Human neural stem cells before and after 14 days of neuronal differentiation with or without placental extracellular vesicles [1-273 of 1093]

Human neural stem cells were either kept undifferentiated or differentiated toward neurons for 14 days in N2B27 medium with BDNF and laminin. During differentiation they received PBS or small extracellular vesicles (1000 per cell, three times a week) purified from a human extravillous cytotrophoblast line (HIPEC), either uninfected or infected with human cytomegalovirus. HCMV is the most common virus passed to the foetus in utero and a leading infectious cause of brain malformations, and the placenta communicates with the foetus partly through such vesicles.

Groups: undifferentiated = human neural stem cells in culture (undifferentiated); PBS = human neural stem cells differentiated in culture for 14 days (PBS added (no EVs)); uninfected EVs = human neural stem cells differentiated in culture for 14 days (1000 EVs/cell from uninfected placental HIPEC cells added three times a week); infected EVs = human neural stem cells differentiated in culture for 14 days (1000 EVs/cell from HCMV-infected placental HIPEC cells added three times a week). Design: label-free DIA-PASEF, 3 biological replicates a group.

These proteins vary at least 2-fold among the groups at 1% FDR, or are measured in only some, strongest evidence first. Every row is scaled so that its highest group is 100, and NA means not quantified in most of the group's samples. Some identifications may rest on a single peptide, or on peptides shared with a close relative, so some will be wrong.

MAPT [P10636]: undifferentiated = 3, PBS = 100, uninfected EVs = 94, infected EVs = 93; NCAM1 [P13591]: undifferentiated = 5, PBS = 100, uninfected EVs = 90, infected EVs = 89; ATP1A3 [P13637]: undifferentiated = 6, PBS = 100, uninfected EVs = 89, infected EVs = 89; CNTN1 [Q12860]: undifferentiated = 6, PBS = 100, uninfected EVs = 86, infected EVs = 85; INA [Q16352]: undifferentiated = 5, PBS = 100, uninfected EVs = 81, infected EVs = 92; SNAP25 [P60880]: undifferentiated = 8, PBS = 100, uninfected EVs = 88, infected EVs = 86; RAB3A [P20336]: undifferentiated = 8, PBS = 97, uninfected EVs = 100, infected EVs = 94; DCX [O43602]: undifferentiated = 8, PBS = 98, uninfected EVs = 96, infected EVs = 100; COL14A1 [Q05707]: undifferentiated = 100, PBS = 9, uninfected EVs = 9, infected EVs = 9; PRPH [P41219]: undifferentiated = 6, PBS = 100, uninfected EVs = 80, infected EVs = 76; NAPB [Q9H115]: undifferentiated = 11, PBS = 100, uninfected EVs = 95, infected EVs = 98; SNCG [O76070]: undifferentiated = 10, PBS = 99, uninfected EVs = 100, infected EVs = 96; RAB3C [Q96E17]: undifferentiated = 11, PBS = 100, uninfected EVs = 91, infected EVs = 88; STX1B [P61266]: undifferentiated = 7, PBS = 100, uninfected EVs = 89, infected EVs = 86; S100A11 [P31949]: undifferentiated = 100, PBS = 11, uninfected EVs = 12, infected EVs = 14; PAK3 [O75914]: undifferentiated = 11, PBS = 100, uninfected EVs = 84, infected EVs = 87; GPM6A [P51674]: undifferentiated = 6, PBS = 100, uninfected EVs = 82, infected EVs = 90; GPC2 [Q8N158]: undifferentiated = 8, PBS = 100, uninfected EVs = 93, infected EVs = 94; BASP1 [P80723]: undifferentiated = 13, PBS = 100, uninfected EVs = 90, infected EVs = 93; STXBP1 [P61764]: undifferentiated = 13, PBS = 100, uninfected EVs = 92, infected EVs = 97; SYNGR3 [O43761]: undifferentiated = 7, PBS = 100, uninfected EVs = 85, infected EVs = 81.
KHDRBS2 [Q5VWX1]: undifferentiated = 15, PBS = 100, uninfected EVs = 93, infected EVs = 95; LAMP5 [Q9UJQ1]: undifferentiated = 14, PBS = 97, uninfected EVs = 100, infected EVs = 93; GNAO1 [P09471]: undifferentiated = 16, PBS = 100, uninfected EVs = 92, infected EVs = 93; SEPTIN3 [Q9UH03]: undifferentiated = 17, PBS = 100, uninfected EVs = 95, infected EVs = 99; GNAZ [P19086]: undifferentiated = 13, PBS = 100, uninfected EVs = 99, infected EVs = 95; P2RX3 [P56373]: undifferentiated = 16, PBS = 100, uninfected EVs = 96, infected EVs = 93; REM2 [Q8IYK8]: undifferentiated = 13, PBS = 100, uninfected EVs = 98, infected EVs = 99; KIF21B [O75037]: undifferentiated = 14, PBS = 100, uninfected EVs = 95, infected EVs = 94; MAP2 [P11137]: undifferentiated = 18, PBS = 100, uninfected EVs = 96, infected EVs = 99; GNAI1 [P63096]: undifferentiated = 13, PBS = 100, uninfected EVs = 90, infected EVs = 81; MAPRE3 [Q9UPY8]: undifferentiated = 14, PBS = 100, uninfected EVs = 86, infected EVs = 92; CSRP1 [P21291]: undifferentiated = 100, PBS = 18, uninfected EVs = 19, infected EVs = 19; DCC [P43146]: undifferentiated = 15, PBS = 100, uninfected EVs = 91, infected EVs = 91; SDC1 [P18827]: undifferentiated = 10, PBS = 100, uninfected EVs = 86, infected EVs = 91; SEPTIN5 [Q99719]: undifferentiated = 18, PBS = 100, uninfected EVs = 88, infected EVs = 91; CDK6 [Q00534]: undifferentiated = 100, PBS = 17, uninfected EVs = 18, infected EVs = 17; ATP1B1 [P05026]: undifferentiated = 14, PBS = 100, uninfected EVs = 89, infected EVs = 82; PALM [O75781]: undifferentiated = 15, PBS = 100, uninfected EVs = 94, infected EVs = 93; CTNNA2 [P26232]: undifferentiated = 14, PBS = 100, uninfected EVs = 87, infected EVs = 91; CLDN7 [O95471]: undifferentiated = 15, PBS = 100, uninfected EVs = 91, infected EVs = 95; ATCAY [Q86WG3]: undifferentiated = 10, PBS = 78, uninfected EVs = 90, infected EVs = 100.
S100A10 [P60903]: undifferentiated = 100, PBS = 10, uninfected EVs = 13, infected EVs = 13; PDLIM7 [Q9NR12]: undifferentiated = 100, PBS = 16, uninfected EVs = 15, infected EVs = 15; NEGR1 [Q7Z3B1]: undifferentiated = 11, PBS = 100, uninfected EVs = 89, infected EVs = 100; L1CAM [P32004]: undifferentiated = 16, PBS = 100, uninfected EVs = 84, infected EVs = 89; RUFY3 [Q7L099]: undifferentiated = 22, PBS = 100, uninfected EVs = 98, infected EVs = 99; TMEM35A [Q53FP2]: undifferentiated = 17, PBS = 93, uninfected EVs = 89, infected EVs = 100; SYP [P08247]: undifferentiated = 13, PBS = 100, uninfected EVs = 91, infected EVs = 95; SLC2A3 [P11169]: undifferentiated = 100, PBS = 18, uninfected EVs = 17, infected EVs = 20; GNG2 [P59768]: undifferentiated = 17, PBS = 94, uninfected EVs = 95, infected EVs = 100; GNAQ [P50148]: undifferentiated = 21, PBS = 100, uninfected EVs = 90, infected EVs = 85; STMN2 [Q93045]: undifferentiated = 18, PBS = 100, uninfected EVs = 91, infected EVs = 84; CADPS [Q9ULU8]: undifferentiated = 21, PBS = 100, uninfected EVs = 95, infected EVs = 96; SCAMP5 [Q8TAC9]: undifferentiated = 11, PBS = 100, uninfected EVs = 100, infected EVs = 79; CD200 [P41217]: undifferentiated = 15, PBS = 98, uninfected EVs = 100, infected EVs = 88; GDF3 [Q9NR23]: undifferentiated = 100, PBS = 14, uninfected EVs = 15, infected EVs = 14; PNMA2 [Q9UL42]: undifferentiated = 100, PBS = 18, uninfected EVs = 21, infected EVs = 22; RAB6B [Q9NRW1]: undifferentiated = 18, PBS = 100, uninfected EVs = 94, infected EVs = 87; ADD2 [P35612]: undifferentiated = 22, PBS = 100, uninfected EVs = 92, infected EVs = 92; LRRC4B [Q9NT99]: undifferentiated = 23, PBS = 100, uninfected EVs = 88, infected EVs = 97; NFASC [O94856]: undifferentiated = 13, PBS = 100, uninfected EVs = 95, infected EVs = 93; MPP2 [Q14168]: undifferentiated = 20, PBS = 100, uninfected EVs = 90, infected EVs = 88.
ANXA1 [P04083]: undifferentiated = 100, PBS = 16, uninfected EVs = 17, infected EVs = 17; RTN1 [Q16799]: undifferentiated = 21, PBS = 100, uninfected EVs = 96, infected EVs = 92; ANK2 [Q01484]: undifferentiated = 24, PBS = 100, uninfected EVs = 90, infected EVs = 91; DDX21 [Q9NR30]: undifferentiated = 100, PBS = 26, uninfected EVs = 25, infected EVs = 26; ELAVL4 [P26378]: undifferentiated = 15, PBS = 96, uninfected EVs = 84, infected EVs = 100; NOVA1 [P51513]: undifferentiated = 23, PBS = 99, uninfected EVs = 96, infected EVs = 100; TAGLN [Q01995]: undifferentiated = 100, PBS = 12, uninfected EVs = 14, infected EVs = 17; TMOD2 [Q9NZR1]: undifferentiated = 18, PBS = 100, uninfected EVs = 92, infected EVs = 100; CPE [P16870]: undifferentiated = 19, PBS = 100, uninfected EVs = 95, infected EVs = 91; SPARC [P09486]: undifferentiated = 100, PBS = 19, uninfected EVs = 20, infected EVs = 21; GNG3 [P63215]: undifferentiated = 14, PBS = 100, uninfected EVs = 92, infected EVs = 93; KIF5C [O60282]: undifferentiated = 26, PBS = 100, uninfected EVs = 97, infected EVs = 98; GDAP1L1 [Q96MZ0]: undifferentiated = 15, PBS = 98, uninfected EVs = 96, infected EVs = 100; NLGN2 [Q8NFZ4]: undifferentiated = 23, PBS = 100, uninfected EVs = 91, infected EVs = 88; PALLD [Q8WX93]: undifferentiated = 100, PBS = 24, uninfected EVs = 25, infected EVs = 26; UPP1 [Q16831]: undifferentiated = 100, PBS = 16, uninfected EVs = 10, infected EVs = 20; SERPINH1 [P50454]: undifferentiated = 100, PBS = 24, uninfected EVs = 26, infected EVs = 30; AKR1C3 [P42330]: undifferentiated = 18, PBS = 84, uninfected EVs = 93, infected EVs = 100; GLRX [P35754]: undifferentiated = 25, PBS = 86, uninfected EVs = 100, infected EVs = 95; PLS3 [P13797]: undifferentiated = 100, PBS = 25, uninfected EVs = 28, infected EVs = 27; CTNND2 [Q9UQB3]: undifferentiated = 24, PBS = 100, uninfected EVs = 92, infected EVs = 89.
MTHFD2 [P13995]: undifferentiated = 100, PBS = 13, uninfected EVs = 10, infected EVs = 12; SRC [P12931]: undifferentiated = 26, PBS = 100, uninfected EVs = 97, infected EVs = 91; CAMKV [Q8NCB2]: undifferentiated = 26, PBS = 100, uninfected EVs = 89, infected EVs = 91; EPB41L3 [Q9Y2J2]: undifferentiated = 22, PBS = 100, uninfected EVs = 95, infected EVs = 97; ATAT1 [Q5SQI0]: undifferentiated = 24, PBS = 98, uninfected EVs = 98, infected EVs = 100; ENO2 [P09104]: undifferentiated = 25, PBS = 96, uninfected EVs = 100, infected EVs = 97; EFNB3 [Q15768]: undifferentiated = 23, PBS = 100, uninfected EVs = 95, infected EVs = 94; GFRA1 [P56159]: undifferentiated = 19, PBS = 100, uninfected EVs = 93, infected EVs = 89; GPRIN1 [Q7Z2K8]: undifferentiated = 14, PBS = 100, uninfected EVs = 99, infected EVs = 98; ROBO2 [Q9HCK4]: undifferentiated = 26, PBS = 100, uninfected EVs = 90, infected EVs = 85; TAGLN2 [P37802]: undifferentiated = 100, PBS = 22, uninfected EVs = 25, infected EVs = 24; CRMP1 [Q14194]: undifferentiated = 29, PBS = 98, uninfected EVs = 100, infected EVs = 95; GDI1 [P31150]: undifferentiated = 26, PBS = 99, uninfected EVs = 94, infected EVs = 100; MYO5A [Q9Y4I1]: undifferentiated = 24, PBS = 99, uninfected EVs = 100, infected EVs = 97; LMNA [P02545]: undifferentiated = 100, PBS = 21, uninfected EVs = 21, infected EVs = 23; HSPA12A [O43301]: undifferentiated = 29, PBS = 100, uninfected EVs = 95, infected EVs = 98; CPLX2 [Q6PUV4]: undifferentiated = 27, PBS = 98, uninfected EVs = 94, infected EVs = 100; MYH9 [P35579]: undifferentiated = 100, PBS = 29, uninfected EVs = 30, infected EVs = 32; HECTD4 [Q9Y4D8]: undifferentiated = 28, PBS = 100, uninfected EVs = 99, infected EVs = 93; LIN7A [O14910]: undifferentiated = 27, PBS = 100, uninfected EVs = 92, infected EVs = 99; LRP1 [Q07954]: undifferentiated = 31, PBS = 100, uninfected EVs = 97, infected EVs = 99.
SEPTIN6 [Q14141]: undifferentiated = 28, PBS = 100, uninfected EVs = 97, infected EVs = 87; MAPRE2 [Q15555]: undifferentiated = 23, PBS = 100, uninfected EVs = 93, infected EVs = 92; EDIL3 [O43854]: undifferentiated = 15, PBS = 99, uninfected EVs = 96, infected EVs = 100; MAP6 [Q96JE9]: undifferentiated = 28, PBS = 100, uninfected EVs = 93, infected EVs = 91; ELAVL3 [Q14576]: undifferentiated = 23, PBS = 98, uninfected EVs = 97, infected EVs = 100; GNB2 [P62879]: undifferentiated = 30, PBS = 100, uninfected EVs = 93, infected EVs = 87; FSD1L [Q9BXM9]: undifferentiated = 25, PBS = 96, uninfected EVs = 100, infected EVs = 90; PLXNA2 [O75051]: undifferentiated = 29, PBS = 100, uninfected EVs = 93, infected EVs = 91; ELAVL2 [Q12926]: undifferentiated = 25, PBS = 94, uninfected EVs = 96, infected EVs = 100; ATP2B1 [P20020]: undifferentiated = 26, PBS = 100, uninfected EVs = 92, infected EVs = 86; MYT1 [Q01538]: undifferentiated = 18, PBS = 90, uninfected EVs = 93, infected EVs = 100; EPB41 [P11171]: undifferentiated = 30, PBS = 100, uninfected EVs = 94, infected EVs = 94; EPHB2 [P29323]: undifferentiated = 27, PBS = 100, uninfected EVs = 91, infected EVs = 90; AKR1C2 [P52895]: undifferentiated = 22, PBS = 98, uninfected EVs = 100, infected EVs = 100; FADS2 [O95864]: undifferentiated = 100, PBS = 27, uninfected EVs = 25, infected EVs = 27; CADM3 [Q8N126]: undifferentiated = 14, PBS = 100, uninfected EVs = 85, infected EVs = 87; VCL [P18206]: undifferentiated = 100, PBS = 29, uninfected EVs = 32, infected EVs = 33; MYL6 [P60660]: undifferentiated = 100, PBS = 30, uninfected EVs = 30, infected EVs = 32; TPPP [O94811]: undifferentiated = 26, PBS = 96, uninfected EVs = 92, infected EVs = 100; TLN1 [Q9Y490]: undifferentiated = 100, PBS = 34, uninfected EVs = 37, infected EVs = 35; ALDH5A1 [P51649]: undifferentiated = 28, PBS = 100, uninfected EVs = 92, infected EVs = 92.
TBC1D24 [Q9ULP9]: undifferentiated = 29, PBS = 100, uninfected EVs = 96, infected EVs = 90; BDNF [P23560]: undifferentiated = 100, PBS = 14, uninfected EVs = 15, infected EVs = 14; EPHB1 [P54762]: undifferentiated = 23, PBS = 100, uninfected EVs = 85, infected EVs = 93; PRKAR2B [P31323]: undifferentiated = 26, PBS = 97, uninfected EVs = 100, infected EVs = 100; CEND1 [Q8N111]: undifferentiated = 21, PBS = 92, uninfected EVs = 96, infected EVs = 100; CD44 [P16070]: undifferentiated = 100, PBS = 25, uninfected EVs = 26, infected EVs = 29; SLIT1 [O75093]: undifferentiated = 28, PBS = 100, uninfected EVs = 97, infected EVs = 97; TAGLN3 [Q9UI15]: undifferentiated = 33, PBS = 98, uninfected EVs = 100, infected EVs = 97; CLIC1 [O00299]: undifferentiated = 100, PBS = 33, uninfected EVs = 35, infected EVs = 34; MTHFD1L [Q6UB35]: undifferentiated = 100, PBS = 30, uninfected EVs = 31, infected EVs = 31; TACR1 [P25103]: undifferentiated = 17, PBS = 100, uninfected EVs = 85, infected EVs = 87; IGSF3 [O75054]: undifferentiated = 31, PBS = 100, uninfected EVs = 91, infected EVs = 93; ISLR2 [Q6UXK2]: undifferentiated = 16, PBS = 100, uninfected EVs = 87, infected EVs = 90; FHL2 [Q14192]: undifferentiated = 100, PBS = 27, uninfected EVs = 24, infected EVs = 30; TOMM7 [Q9P0U1]: undifferentiated = 100, PBS = 17, uninfected EVs = 23, infected EVs = 17; CASK [O14936]: undifferentiated = 32, PBS = 98, uninfected EVs = 100, infected EVs = 95; MT2A/MT1G/MT1X [P02795]: undifferentiated = 18, PBS = 100, uninfected EVs = 92, infected EVs = 81; PPP3CA [Q08209]: undifferentiated = 33, PBS = 100, uninfected EVs = 98, infected EVs = 96; ITGA5 [P08648]: undifferentiated = 100, PBS = 33, uninfected EVs = 35, infected EVs = 35; RBPMS [Q93062]: undifferentiated = 100, PBS = NA, uninfected EVs = 13, infected EVs = NA; FABP3 [P05413]: undifferentiated = 100, PBS = 29, uninfected EVs = 28, infected EVs = 28.
CRABP2 [P29373]: undifferentiated = 32, PBS = 99, uninfected EVs = 100, infected EVs = 94; ADGRG1 [Q9Y653]: undifferentiated = 29, PBS = 91, uninfected EVs = 100, infected EVs = 92; PALM2AKAP2 [Q9Y2D5]: undifferentiated = 100, PBS = 30, uninfected EVs = 28, infected EVs = 27; PTPRS [Q13332]: undifferentiated = 30, PBS = 100, uninfected EVs = 94, infected EVs = 92; ATP8A1 [Q9Y2Q0]: undifferentiated = 16, PBS = 100, uninfected EVs = 91, infected EVs = 90; GAP43 [P17677]: undifferentiated = 28, PBS = 100, uninfected EVs = 81, infected EVs = 84; NRCAM [Q92823]: undifferentiated = 33, PBS = 100, uninfected EVs = 92, infected EVs = 91; DNMBP [Q6XZF7]: undifferentiated = 100, PBS = 26, uninfected EVs = 25, infected EVs = 26; GDAP1 [Q8TB36]: undifferentiated = 32, PBS = 100, uninfected EVs = 89, infected EVs = 88; CNTN2 [Q02246]: undifferentiated = 28, PBS = 100, uninfected EVs = 92, infected EVs = 88; DDX18 [Q9NVP1]: undifferentiated = 100, PBS = 31, uninfected EVs = 31, infected EVs = 31; DPYSL3 [Q14195]: undifferentiated = 35, PBS = 94, uninfected EVs = 100, infected EVs = 96; RAB34 [Q9BZG1]: undifferentiated = 100, PBS = 25, uninfected EVs = 30, infected EVs = 30; SRCIN1 [Q9C0H9]: undifferentiated = 11, PBS = 100, uninfected EVs = 92, infected EVs = 83; MRAS [O14807]: undifferentiated = 24, PBS = 100, uninfected EVs = 100, infected EVs = 99; SYNGR1 [O43759]: undifferentiated = 22, PBS = 100, uninfected EVs = 100, infected EVs = 96; PLXNA3 [P51805]: undifferentiated = 32, PBS = 100, uninfected EVs = 89, infected EVs = 88; LSAMP [Q13449]: undifferentiated = 30, PBS = 100, uninfected EVs = 96, infected EVs = 91; ATP9A [O75110]: undifferentiated = 29, PBS = 100, uninfected EVs = 87, infected EVs = 95; PTBP2 [Q9UKA9]: undifferentiated = 34, PBS = 94, uninfected EVs = 100, infected EVs = 97; NGFR [P08138]: undifferentiated = 30, PBS = 100, uninfected EVs = 91, infected EVs = 93.
ZYX [Q15942]: undifferentiated = 100, PBS = 37, uninfected EVs = 34, infected EVs = 36; PGAP1 [Q75T13]: undifferentiated = 31, PBS = 100, uninfected EVs = 98, infected EVs = 95; CYP51A1 [Q16850]: undifferentiated = 100, PBS = 34, uninfected EVs = 34, infected EVs = 33; PCDH17 [O14917]: undifferentiated = 27, PBS = 100, uninfected EVs = 92, infected EVs = 86; RTN4RL2 [Q86UN3]: undifferentiated = 26, PBS = 100, uninfected EVs = 94, infected EVs = 91; TSPAN13 [O95857]: undifferentiated = 24, PBS = 90, uninfected EVs = 100, infected EVs = 85; GPM6B [Q13491]: undifferentiated = 25, PBS = 100, uninfected EVs = 86, infected EVs = 86; AGAP3 [Q96P47]: undifferentiated = 32, PBS = 100, uninfected EVs = 93, infected EVs = 92; SYN1 [P17600]: undifferentiated = 9, PBS = 100, uninfected EVs = 87, infected EVs = 87; GNB1 [P62873]: undifferentiated = 26, PBS = 100, uninfected EVs = 98, infected EVs = 87; LPP [Q93052]: undifferentiated = 100, PBS = 27, uninfected EVs = 22, infected EVs = 29; HMGCR [P04035]: undifferentiated = 100, PBS = 34, uninfected EVs = 31, infected EVs = 29; MTCL3 [Q5TF21]: undifferentiated = 35, PBS = 99, uninfected EVs = 98, infected EVs = 100; FLNA [P21333]: undifferentiated = 100, PBS = 34, uninfected EVs = 37, infected EVs = 36; ZC2HC1A [Q96GY0]: undifferentiated = 31, PBS = 98, uninfected EVs = 100, infected EVs = 96; HMGCS1 [Q01581]: undifferentiated = 100, PBS = 36, uninfected EVs = 37, infected EVs = 37; CKMT1A [P12532]: undifferentiated = 23, PBS = 96, uninfected EVs = 88, infected EVs = 100; CNN2 [Q99439]: undifferentiated = 100, PBS = 32, uninfected EVs = 34, infected EVs = 34; C1QL4 [Q86Z23]: undifferentiated = 19, PBS = 100, uninfected EVs = 91, infected EVs = 96; AP3B2 [Q13367]: undifferentiated = 32, PBS = 100, uninfected EVs = 99, infected EVs = 98; GDPD1 [Q8N9F7]: undifferentiated = 24, PBS = 97, uninfected EVs = 93, infected EVs = 100.
GPX8 [Q8TED1]: undifferentiated = 100, PBS = 33, uninfected EVs = 33, infected EVs = 36; WDR47 [O94967]: undifferentiated = 33, PBS = 99, uninfected EVs = 96, infected EVs = 100; ABAT [P80404]: undifferentiated = 33, PBS = 92, uninfected EVs = 90, infected EVs = 100; P3H1 [Q32P28]: undifferentiated = 100, PBS = 33, uninfected EVs = 36, infected EVs = 35; ODC1 [P11926]: undifferentiated = 100, PBS = 23, uninfected EVs = 26, infected EVs = 27; HSPB1 [P04792]: undifferentiated = 100, PBS = 32, uninfected EVs = 33, infected EVs = 32; KRAS [P01116]: undifferentiated = 33, PBS = 96, uninfected EVs = 97, infected EVs = 100; SUGP2 [Q8IX01]: undifferentiated = 37, PBS = 100, uninfected EVs = 97, infected EVs = 99; FAM169A [Q9Y6X4]: undifferentiated = 30, PBS = 98, uninfected EVs = 100, infected EVs = 99; CACNA2D2 [Q9NY47]: undifferentiated = 34, PBS = 100, uninfected EVs = 89, infected EVs = 92; IGFBP2 [P18065]: undifferentiated = 100, PBS = 28, uninfected EVs = 29, infected EVs = 27; ATP2B4 [P23634]: undifferentiated = 34, PBS = 100, uninfected EVs = 92, infected EVs = 94; CCN2 [P29279]: undifferentiated = 100, PBS = 25, uninfected EVs = 28, infected EVs = 28; CXADR [P78310]: undifferentiated = 33, PBS = 100, uninfected EVs = 93, infected EVs = 88; ANXA2 [P07355]: undifferentiated = 100, PBS = 30, uninfected EVs = 33, infected EVs = 33; ACTN1 [P12814]: undifferentiated = 100, PBS = 32, uninfected EVs = 35, infected EVs = 36; CDH13 [P55290]: undifferentiated = 22, PBS = 100, uninfected EVs = 81, infected EVs = 84; MYL9 [P24844]: undifferentiated = 100, PBS = 33, uninfected EVs = 36, infected EVs = 36; MYO18A [Q92614]: undifferentiated = 38, PBS = 100, uninfected EVs = 94, infected EVs = 94; RRM2 [P31350]: undifferentiated = 100, PBS = 34, uninfected EVs = 36, infected EVs = 34; AK1 [P00568]: undifferentiated = 39, PBS = 98, uninfected EVs = 100, infected EVs = 99.
GNA11 [P29992]: undifferentiated = 35, PBS = 100, uninfected EVs = 93, infected EVs = 94; ITPRID2 [P28290]: undifferentiated = 100, PBS = 27, uninfected EVs = 14, infected EVs = 10; NTM [Q9P121]: undifferentiated = 15, PBS = 100, uninfected EVs = 96, infected EVs = 97; NEDD4L [Q96PU5]: undifferentiated = 28, PBS = 99, uninfected EVs = 98, infected EVs = 100; CNTFR [P26992]: undifferentiated = 33, PBS = 100, uninfected EVs = 95, infected EVs = 97; EZR [P15311]: undifferentiated = 100, PBS = 33, uninfected EVs = 33, infected EVs = 34; GRIP1 [Q9Y3R0]: undifferentiated = 37, PBS = 99, uninfected EVs = 93, infected EVs = 100; RTN4 [Q9NQC3]: undifferentiated = 38, PBS = 100, uninfected EVs = 93, infected EVs = 96; DCLK1 [O15075]: undifferentiated = 36, PBS = 100, uninfected EVs = 96, infected EVs = 96; SYT1 [P21579]: undifferentiated = 32, PBS = 100, uninfected EVs = 92, infected EVs = 90; SPTBN2 [O15020]: undifferentiated = 37, PBS = 100, uninfected EVs = 94, infected EVs = 94; LAMC1 [P11047]: undifferentiated = 100, PBS = 34, uninfected EVs = 34, infected EVs = 32; PGM2L1 [Q6PCE3]: undifferentiated = 38, PBS = 100, uninfected EVs = 97, infected EVs = 98; HIP1R [O75146]: undifferentiated = 38, PBS = 100, uninfected EVs = 96, infected EVs = 94; WASF1 [Q92558]: undifferentiated = 37, PBS = 100, uninfected EVs = 92, infected EVs = 96; EHD4 [Q9H223]: undifferentiated = 100, PBS = 34, uninfected EVs = 33, infected EVs = 33; ELAPOR2 [A8MWY0]: undifferentiated = 25, PBS = 100, uninfected EVs = 91, infected EVs = 96; EPB41L1 [Q9H4G0]: undifferentiated = 25, PBS = 100, uninfected EVs = 93, infected EVs = 89; AMPH [P49418]: undifferentiated = 36, PBS = 100, uninfected EVs = 100, infected EVs = 92; WDR37 [Q9Y2I8]: undifferentiated = 36, PBS = 100, uninfected EVs = 93, infected EVs = 87; CADM4 [Q8NFZ8]: undifferentiated = 39, PBS = 100, uninfected EVs = 93, infected EVs = 98.
CDKN1B [P46527]: undifferentiated = 32, PBS = 93, uninfected EVs = 100, infected EVs = 100; NLGN4X [Q8N0W4]: undifferentiated = 37, PBS = 100, uninfected EVs = 91, infected EVs = 85; SLX9 [Q9NSI2]: undifferentiated = 100, PBS = 23, uninfected EVs = 24, infected EVs = 27; PCLAF [Q15004]: undifferentiated = 100, PBS = 19, uninfected EVs = 26, infected EVs = 29; JTB [O76095]: undifferentiated = 21, PBS = 86, uninfected EVs = 100, infected EVs = 90; PNRC1 [Q12796]: undifferentiated = 29, PBS = 100, uninfected EVs = 97, infected EVs = 96; FARP1 [Q9Y4F1]: undifferentiated = 24, PBS = 100, uninfected EVs = 85, infected EVs = 88; DNM1 [Q05193]: undifferentiated = 20, PBS = 100, uninfected EVs = 96, infected EVs = 95; SCD [O00767]: undifferentiated = 100, PBS = 40, uninfected EVs = 38, infected EVs = 37; ITGB5 [P18084]: undifferentiated = 100, PBS = 36, uninfected EVs = 34, infected EVs = 36; PTPRD [P23468]: undifferentiated = 32, PBS = 100, uninfected EVs = 94, infected EVs = 97; CALD1 [Q05682]: undifferentiated = 100, PBS = 27, uninfected EVs = 31, infected EVs = 34; FNDC3B [Q53EP0]: undifferentiated = 100, PBS = 30, uninfected EVs = 23, infected EVs = 35; CORO1A [P31146]: undifferentiated = 38, PBS = 100, uninfected EVs = 98, infected EVs = 95; ATP6V0A1 [Q93050]: undifferentiated = 33, PBS = 100, uninfected EVs = 90, infected EVs = 96; LGALS3BP [Q08380]: undifferentiated = 31, PBS = 99, uninfected EVs = 95, infected EVs = 100; LHX5 [Q9H2C1]: undifferentiated = 23, PBS = 99, uninfected EVs = 100, infected EVs = 96; RTN3 [O95197]: undifferentiated = 26, PBS = 100, uninfected EVs = 94, infected EVs = 90; SYNJ1 [O43426]: undifferentiated = 31, PBS = 93, uninfected EVs = 96, infected EVs = 100; MYL12B/MYL12A [O14950]: undifferentiated = 100, PBS = 40, uninfected EVs = 40, infected EVs = 39; FABP7 [O15540]: undifferentiated = 100, PBS = 38, uninfected EVs = 39, infected EVs = 37.
TMEFF1 [Q8IYR6]: undifferentiated = 20, PBS = 100, uninfected EVs = 94, infected EVs = 87; BRSK1 [Q8TDC3]: undifferentiated = 24, PBS = 100, uninfected EVs = 96, infected EVs = 92; PLXNB1 [O43157]: undifferentiated = 37, PBS = 100, uninfected EVs = 97, infected EVs = 88; SEZ6L2 [Q6UXD5]: undifferentiated = 33, PBS = 93, uninfected EVs = 93, infected EVs = 100; SVIP [Q8NHG7]: undifferentiated = 32, PBS = 100, uninfected EVs = 97, infected EVs = 91; TENM4 [Q6N022]: undifferentiated = 35, PBS = 100, uninfected EVs = 97, infected EVs = 98; ATP6V1G2 [O95670]: undifferentiated = 27, PBS = 77, uninfected EVs = 89, infected EVs = 100; CTIF [O43310]: undifferentiated = 32, PBS = 98, uninfected EVs = 100, infected EVs = 99; CLASP2 [O75122]: undifferentiated = 39, PBS = 100, uninfected EVs = 94, infected EVs = 94; CKS1B [P61024]: undifferentiated = 100, PBS = 31, uninfected EVs = 35, infected EVs = 35; PLOD1 [Q02809]: undifferentiated = 100, PBS = 36, uninfected EVs = 40, infected EVs = 41; TSC22D3 [Q99576]: undifferentiated = 28, PBS = 93, uninfected EVs = 100, infected EVs = 86; ITGB1 [P05556]: undifferentiated = 100, PBS = 43, uninfected EVs = 41, infected EVs = 42; TTYH3 [Q9C0H2]: undifferentiated = 28, PBS = 100, uninfected EVs = 93, infected EVs = 84; KLC4 [Q9NSK0]: undifferentiated = 40, PBS = 100, uninfected EVs = 97, infected EVs = 94; KBTBD11 [O94819]: undifferentiated = 40, PBS = 100, uninfected EVs = 95, infected EVs = 100; CRABP1 [P29762]: undifferentiated = 35, PBS = 98, uninfected EVs = 100, infected EVs = 100; CRACD [Q6ZU35]: undifferentiated = 34, PBS = 100, uninfected EVs = 97, infected EVs = 97; CCN1 [O00622]: undifferentiated = 100, PBS = NA, uninfected EVs = 22, infected EVs = 21; IRGQ [Q8WZA9]: undifferentiated = 38, PBS = 100, uninfected EVs = 97, infected EVs = 95; TIMM8B [Q9Y5J9]: undifferentiated = 100, PBS = 28, uninfected EVs = 30, infected EVs = 29.

Classic neuronal and synaptic proteins such as tau, NCAM1, SNAP25, doublecortin, MAP2, syntaxin-1B and Rab3A sit at a small fraction of their peak in undifferentiated cells and rise strongly in all three differentiated groups, which look broadly alike. Undifferentiated stem cells instead keep higher levels of proliferation-linked proteins such as DNA ligase 1 and ribosomal protein P1, along with collagen XIV and S100A11. The differentiated cultures are a mixture of neurons and glia, so changes partly reflect shifts in cell-type composition.